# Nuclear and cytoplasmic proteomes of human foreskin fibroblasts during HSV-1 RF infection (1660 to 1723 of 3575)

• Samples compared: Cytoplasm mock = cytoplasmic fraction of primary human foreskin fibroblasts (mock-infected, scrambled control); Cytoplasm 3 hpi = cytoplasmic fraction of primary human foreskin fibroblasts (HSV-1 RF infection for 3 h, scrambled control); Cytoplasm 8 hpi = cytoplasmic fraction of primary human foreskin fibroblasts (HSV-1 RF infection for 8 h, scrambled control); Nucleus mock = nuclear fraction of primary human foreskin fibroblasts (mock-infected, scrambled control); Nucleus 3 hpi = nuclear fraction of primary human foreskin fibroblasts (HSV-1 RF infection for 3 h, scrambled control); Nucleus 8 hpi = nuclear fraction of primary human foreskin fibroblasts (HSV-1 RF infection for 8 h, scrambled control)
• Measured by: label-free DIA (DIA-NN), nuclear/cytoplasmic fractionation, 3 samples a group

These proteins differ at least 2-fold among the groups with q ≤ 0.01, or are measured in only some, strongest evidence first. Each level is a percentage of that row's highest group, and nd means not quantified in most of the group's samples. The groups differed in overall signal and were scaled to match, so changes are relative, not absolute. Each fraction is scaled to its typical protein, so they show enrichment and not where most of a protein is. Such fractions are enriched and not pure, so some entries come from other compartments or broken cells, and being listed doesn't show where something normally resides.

• LRPPRC – Leucine-rich PPR motif-containing protein, mitochondrial  Cytoplasm mock = 98, Cytoplasm 3 hpi = 93, Cytoplasm 8 hpi = 100, Nucleus mock = 32, Nucleus 3 hpi = 22, Nucleus 8 hpi = 24
• YTHDF3 – YTH domain-containing family protein 3  Cytoplasm mock = 87, Cytoplasm 3 hpi = 100, Cytoplasm 8 hpi = 73, Nucleus mock = 29, Nucleus 3 hpi = 16, Nucleus 8 hpi = 20
• AIMP2 – Aminoacyl tRNA synthase complex-interacting multifunctional protein 2  Cytoplasm mock = 100, Cytoplasm 3 hpi = 81, Cytoplasm 8 hpi = 98, Nucleus mock = 27, Nucleus 3 hpi = 23, Nucleus 8 hpi = 19
• TRPV2 – Transient receptor potential cation channel subfamily V member 2  Cytoplasm mock = 29, Cytoplasm 3 hpi = 26, Cytoplasm 8 hpi = 28, Nucleus mock = 100, Nucleus 3 hpi = 77, Nucleus 8 hpi = 91
• PUS1 – Pseudouridylate synthase 1 homolog  Cytoplasm mock = 90, Cytoplasm 3 hpi = 94, Cytoplasm 8 hpi = 100, Nucleus mock = 19, Nucleus 3 hpi = nd, Nucleus 8 hpi = nd
• HEXIM1 – Protein HEXIM1  Cytoplasm mock = 24, Cytoplasm 3 hpi = 26, Cytoplasm 8 hpi = 23, Nucleus mock = 100, Nucleus 3 hpi = 65, Nucleus 8 hpi = nd
• PPP2R5E – Serine/threonine-protein phosphatase 2A 56 kDa regulatory subunit epsilon isoform  Cytoplasm mock = 100, Cytoplasm 3 hpi = 95, Cytoplasm 8 hpi = 100, Nucleus mock = 22, Nucleus 3 hpi = nd, Nucleus 8 hpi = nd
• DROSHA – Ribonuclease 3  Cytoplasm mock = 14, Cytoplasm 3 hpi = nd, Cytoplasm 8 hpi = nd, Nucleus mock = 100, Nucleus 3 hpi = 92, Nucleus 8 hpi = nd
• DCTN3 – Dynactin subunit 3  Cytoplasm mock = 90, Cytoplasm 3 hpi = 100, Cytoplasm 8 hpi = 95, Nucleus mock = 26, Nucleus 3 hpi = 20, Nucleus 8 hpi = 29
• SH3GLB1 – Endophilin-B1  Cytoplasm mock = 93, Cytoplasm 3 hpi = 98, Cytoplasm 8 hpi = 100, Nucleus mock = 8, Nucleus 3 hpi = nd, Nucleus 8 hpi = 18
• RIC8A – Chaperone Ric-8A  Cytoplasm mock = 99, Cytoplasm 3 hpi = 99, Cytoplasm 8 hpi = 100, Nucleus mock = 26, Nucleus 3 hpi = 24, Nucleus 8 hpi = 26
• SSPN – Sarcospan  Cytoplasm mock = 13, Cytoplasm 3 hpi = nd, Cytoplasm 8 hpi = nd, Nucleus mock = 91, Nucleus 3 hpi = 88, Nucleus 8 hpi = 100
• EWSR1 – RNA-binding protein EWS  Cytoplasm mock = 100, Cytoplasm 3 hpi = 93, Cytoplasm 8 hpi = 98, Nucleus mock = 24, Nucleus 3 hpi = 32, Nucleus 8 hpi = 40
• COPG2 – Coatomer subunit gamma-2  Cytoplasm mock = 98, Cytoplasm 3 hpi = 92, Cytoplasm 8 hpi = 100, Nucleus mock = nd, Nucleus 3 hpi = 16, Nucleus 8 hpi = nd
• CBX5 – Chromobox protein homolog 5  Cytoplasm mock = 28, Cytoplasm 3 hpi = 26, Cytoplasm 8 hpi = 25, Nucleus mock = 96, Nucleus 3 hpi = 95, Nucleus 8 hpi = 100
• TRIM38 – E3 ubiquitin-protein ligase TRIM38  Cytoplasm mock = 24, Cytoplasm 3 hpi = 23, Cytoplasm 8 hpi = 18, Nucleus mock = 44, Nucleus 3 hpi = 43, Nucleus 8 hpi = 100
• HLA-C – HLA class I histocompatibility antigen, C alpha chain  Cytoplasm mock = 95, Cytoplasm 3 hpi = 100, Cytoplasm 8 hpi = 69, Nucleus mock = 29, Nucleus 3 hpi = 15, Nucleus 8 hpi = 28
• GALK1 – Galactokinase  Cytoplasm mock = 100, Cytoplasm 3 hpi = 97, Cytoplasm 8 hpi = 100, Nucleus mock = 19, Nucleus 3 hpi = 25, Nucleus 8 hpi = 30
• KLHL11 – Kelch-like protein 11  Cytoplasm mock = 19, Cytoplasm 3 hpi = 20, Cytoplasm 8 hpi = 17, Nucleus mock = nd, Nucleus 3 hpi = nd, Nucleus 8 hpi = 100
• EEF1E1 – Eukaryotic translation elongation factor 1 epsilon-1  Cytoplasm mock = 89, Cytoplasm 3 hpi = 100, Cytoplasm 8 hpi = 100, Nucleus mock = 39, Nucleus 3 hpi = 25, Nucleus 8 hpi = 27
• PFDN6 – Prefoldin subunit 6  Cytoplasm mock = 65, Cytoplasm 3 hpi = 100, Cytoplasm 8 hpi = 88, Nucleus mock = 15, Nucleus 3 hpi = nd, Nucleus 8 hpi = nd
• ALDH7A1 – Alpha-aminoadipic semialdehyde dehydrogenase  Cytoplasm mock = 100, Cytoplasm 3 hpi = 95, Cytoplasm 8 hpi = 99, Nucleus mock = 17, Nucleus 3 hpi = 18, Nucleus 8 hpi = 24
• NTPCR – Cancer-related nucleoside-triphosphatase  Cytoplasm mock = 98, Cytoplasm 3 hpi = 100, Cytoplasm 8 hpi = 95, Nucleus mock = 26, Nucleus 3 hpi = 36, Nucleus 8 hpi = 28
• SCYL2 – SCY1-like protein 2  Cytoplasm mock = 100, Cytoplasm 3 hpi = 96, Cytoplasm 8 hpi = 93, Nucleus mock = 42, Nucleus 3 hpi = 32, Nucleus 8 hpi = 18
• ORC2 – Origin recognition complex subunit 2  Cytoplasm mock = 25, Cytoplasm 3 hpi = 19, Cytoplasm 8 hpi = 29, Nucleus mock = 100, Nucleus 3 hpi = 89, Nucleus 8 hpi = 58
• ANKRD11 – Ankyrin repeat domain-containing protein 11  Cytoplasm mock = nd, Cytoplasm 3 hpi = nd, Cytoplasm 8 hpi = 13, Nucleus mock = 100, Nucleus 3 hpi = 85, Nucleus 8 hpi = nd
• TOR1AIP2 – Torsin-1A-interacting protein 2  Cytoplasm mock = 87, Cytoplasm 3 hpi = 100, Cytoplasm 8 hpi = 99, Nucleus mock = 20, Nucleus 3 hpi = nd, Nucleus 8 hpi = nd
• SLC39A14 – Metal cation symporter ZIP14  Cytoplasm mock = 93, Cytoplasm 3 hpi = 100, Cytoplasm 8 hpi = 85, Nucleus mock = 24, Nucleus 3 hpi = 13, Nucleus 8 hpi = 18
• ATG4B – Cysteine protease ATG4B  Cytoplasm mock = 100, Cytoplasm 3 hpi = 98, Cytoplasm 8 hpi = 95, Nucleus mock = 19, Nucleus 3 hpi = nd, Nucleus 8 hpi = nd
• PIGG – GPI ethanolamine phosphate transferase 2, catalytic subunit  Cytoplasm mock = 26, Cytoplasm 3 hpi = 26, Cytoplasm 8 hpi = 22, Nucleus mock = 83, Nucleus 3 hpi = 73, Nucleus 8 hpi = 100
• GPX1 – Glutathione peroxidase 1  Cytoplasm mock = 100, Cytoplasm 3 hpi = 94, Cytoplasm 8 hpi = 100, Nucleus mock = 27, Nucleus 3 hpi = 29, Nucleus 8 hpi = 35
• VASP – Vasodilator-stimulated phosphoprotein  Cytoplasm mock = 97, Cytoplasm 3 hpi = 87, Cytoplasm 8 hpi = 100, Nucleus mock = 23, Nucleus 3 hpi = 23, Nucleus 8 hpi = 19
• TPP1 – Tripeptidyl-peptidase 1  Cytoplasm mock = 93, Cytoplasm 3 hpi = 84, Cytoplasm 8 hpi = 100, Nucleus mock = 26, Nucleus 3 hpi = 27, Nucleus 8 hpi = 24
• PDAP1 – 28 kDa heat- and acid-stable phosphoprotein  Cytoplasm mock = 79, Cytoplasm 3 hpi = 100, Cytoplasm 8 hpi = 70, Nucleus mock = 16, Nucleus 3 hpi = nd, Nucleus 8 hpi = 14
• SLIRP – SRA stem-loop-interacting RNA-binding protein, mitochondrial  Cytoplasm mock = 97, Cytoplasm 3 hpi = 75, Cytoplasm 8 hpi = 100, Nucleus mock = 31, Nucleus 3 hpi = 15, Nucleus 8 hpi = 9
• MDFIC – MyoD family inhibitor domain-containing protein  Cytoplasm mock = 25, Cytoplasm 3 hpi = 22, Cytoplasm 8 hpi = 18, Nucleus mock = 100, Nucleus 3 hpi = 97, Nucleus 8 hpi = 80
• SAE1 – SUMO-activating enzyme subunit 1  Cytoplasm mock = 90, Cytoplasm 3 hpi = 100, Cytoplasm 8 hpi = 98, Nucleus mock = 9, Nucleus 3 hpi = nd, Nucleus 8 hpi = nd
• ERO1A – ERO1-like protein alpha  Cytoplasm mock = 100, Cytoplasm 3 hpi = 91, Cytoplasm 8 hpi = 96, Nucleus mock = 19, Nucleus 3 hpi = nd, Nucleus 8 hpi = nd
• FOXK1 – Forkhead box protein K1  Cytoplasm mock = 96, Cytoplasm 3 hpi = 94, Cytoplasm 8 hpi = 100, Nucleus mock = 38, Nucleus 3 hpi = 34, Nucleus 8 hpi = 21
• PHKA2 – Phosphorylase b kinase regulatory subunit alpha, liver isoform  Cytoplasm mock = 10, Cytoplasm 3 hpi = nd, Cytoplasm 8 hpi = 13, Nucleus mock = 59, Nucleus 3 hpi = 100, Nucleus 8 hpi = 75
• ILK – Scaffold protein ILK  Cytoplasm mock = 100, Cytoplasm 3 hpi = 88, Cytoplasm 8 hpi = 86, Nucleus mock = 22, Nucleus 3 hpi = 27, Nucleus 8 hpi = 43
• NAPA – Alpha-soluble NSF attachment protein  Cytoplasm mock = 95, Cytoplasm 3 hpi = 100, Cytoplasm 8 hpi = 91, Nucleus mock = 38, Nucleus 3 hpi = 24, Nucleus 8 hpi = 24
• SUMF1 – Formylglycine-generating enzyme  Cytoplasm mock = 94, Cytoplasm 3 hpi = 90, Cytoplasm 8 hpi = 100, Nucleus mock = 34, Nucleus 3 hpi = nd, Nucleus 8 hpi = 24
• LUC7L/LUC7L2 – Putative RNA-binding protein Luc7-like 1  Cytoplasm mock = 100, Cytoplasm 3 hpi = 77, Cytoplasm 8 hpi = 93, Nucleus mock = 19, Nucleus 3 hpi = nd, Nucleus 8 hpi = nd
• DDX1 – ATP-dependent RNA helicase DDX1  Cytoplasm mock = 89, Cytoplasm 3 hpi = 100, Cytoplasm 8 hpi = 85, Nucleus mock = 31, Nucleus 3 hpi = 28, Nucleus 8 hpi = 38
• UBAP2L – Ubiquitin-associated protein 2-like  Cytoplasm mock = 96, Cytoplasm 3 hpi = 100, Cytoplasm 8 hpi = 97, Nucleus mock = 34, Nucleus 3 hpi = 27, Nucleus 8 hpi = 30
• EXOC4 – Exocyst complex component 4  Cytoplasm mock = 92, Cytoplasm 3 hpi = 95, Cytoplasm 8 hpi = 100, Nucleus mock = 15, Nucleus 3 hpi = 14, Nucleus 8 hpi = 16
• ARL1 – ADP-ribosylation factor-like protein 1  Cytoplasm mock = 95, Cytoplasm 3 hpi = 100, Cytoplasm 8 hpi = 93, Nucleus mock = 20, Nucleus 3 hpi = 21, Nucleus 8 hpi = 22
• SERPINB8 – Serpin B8  Cytoplasm mock = 94, Cytoplasm 3 hpi = 100, Cytoplasm 8 hpi = 92, Nucleus mock = 24, Nucleus 3 hpi = nd, Nucleus 8 hpi = 12
• PRP4K – Serine/threonine-protein kinase PRP4 homolog  Cytoplasm mock = 25, Cytoplasm 3 hpi = 23, Cytoplasm 8 hpi = 29, Nucleus mock = 100, Nucleus 3 hpi = 81, Nucleus 8 hpi = 73
• ZNF207 – BUB3-interacting and GLEBS motif-containing protein ZNF207  Cytoplasm mock = 97, Cytoplasm 3 hpi = 100, Cytoplasm 8 hpi = 97, Nucleus mock = 43, Nucleus 3 hpi = 35, Nucleus 8 hpi = 27
• COPS6 – COP9 signalosome complex subunit 6  Cytoplasm mock = 100, Cytoplasm 3 hpi = 86, Cytoplasm 8 hpi = 100, Nucleus mock = 45, Nucleus 3 hpi = 32, Nucleus 8 hpi = 24
• NPM3 – Nucleoplasmin-3  Cytoplasm mock = 25, Cytoplasm 3 hpi = 17, Cytoplasm 8 hpi = 33, Nucleus mock = 85, Nucleus 3 hpi = 100, Nucleus 8 hpi = 50
• ATP5F1C – ATP synthase F(1) complex subunit gamma, mitochondrial  Cytoplasm mock = 100, Cytoplasm 3 hpi = 95, Cytoplasm 8 hpi = 93, Nucleus mock = 31, Nucleus 3 hpi = 14, Nucleus 8 hpi = 30
• AIFM1 – Apoptosis-inducing factor 1, mitochondrial  Cytoplasm mock = 96, Cytoplasm 3 hpi = 100, Cytoplasm 8 hpi = 100, Nucleus mock = 37, Nucleus 3 hpi = 31, Nucleus 8 hpi = 52
• TLN2 – Talin-2  Cytoplasm mock = 34, Cytoplasm 3 hpi = 34, Cytoplasm 8 hpi = 35, Nucleus mock = 76, Nucleus 3 hpi = 86, Nucleus 8 hpi = 100
• ATP5MF – ATP synthase F(0) complex subunit f, mitochondrial  Cytoplasm mock = 90, Cytoplasm 3 hpi = 90, Cytoplasm 8 hpi = 100, Nucleus mock = 27, Nucleus 3 hpi = 17, Nucleus 8 hpi = 30
• PCCB – Propionyl-CoA carboxylase beta chain, mitochondrial  Cytoplasm mock = 96, Cytoplasm 3 hpi = 94, Cytoplasm 8 hpi = 100, Nucleus mock = 14, Nucleus 3 hpi = nd, Nucleus 8 hpi = nd
• PRKCA – Protein kinase C alpha type  Cytoplasm mock = 95, Cytoplasm 3 hpi = 93, Cytoplasm 8 hpi = 100, Nucleus mock = 11, Nucleus 3 hpi = 43, Nucleus 8 hpi = 30
• SH3KBP1 – SH3 domain-containing kinase-binding protein 1  Cytoplasm mock = 90, Cytoplasm 3 hpi = 100, Cytoplasm 8 hpi = 88, Nucleus mock = 16, Nucleus 3 hpi = 25, Nucleus 8 hpi = 28
• EIF3L – Eukaryotic translation initiation factor 3 subunit L  Cytoplasm mock = 91, Cytoplasm 3 hpi = 89, Cytoplasm 8 hpi = 100, Nucleus mock = 51, Nucleus 3 hpi = 32, Nucleus 8 hpi = 67
• NSMCE1 – Non-structural maintenance of chromosomes element 1 homolog  Cytoplasm mock = 15, Cytoplasm 3 hpi = nd, Cytoplasm 8 hpi = nd, Nucleus mock = 86, Nucleus 3 hpi = 79, Nucleus 8 hpi = 100
• ACTR10 – Actin-related protein 10  Cytoplasm mock = 100, Cytoplasm 3 hpi = 87, Cytoplasm 8 hpi = 95, Nucleus mock = 23, Nucleus 3 hpi = 18, Nucleus 8 hpi = 40
• TBL1Y/TBL1XR1 – F-box-like/WD repeat-containing protein TBL1Y  Cytoplasm mock = 24, Cytoplasm 3 hpi = 30, Cytoplasm 8 hpi = 32, Nucleus mock = 99, Nucleus 3 hpi = 100, Nucleus 8 hpi = 35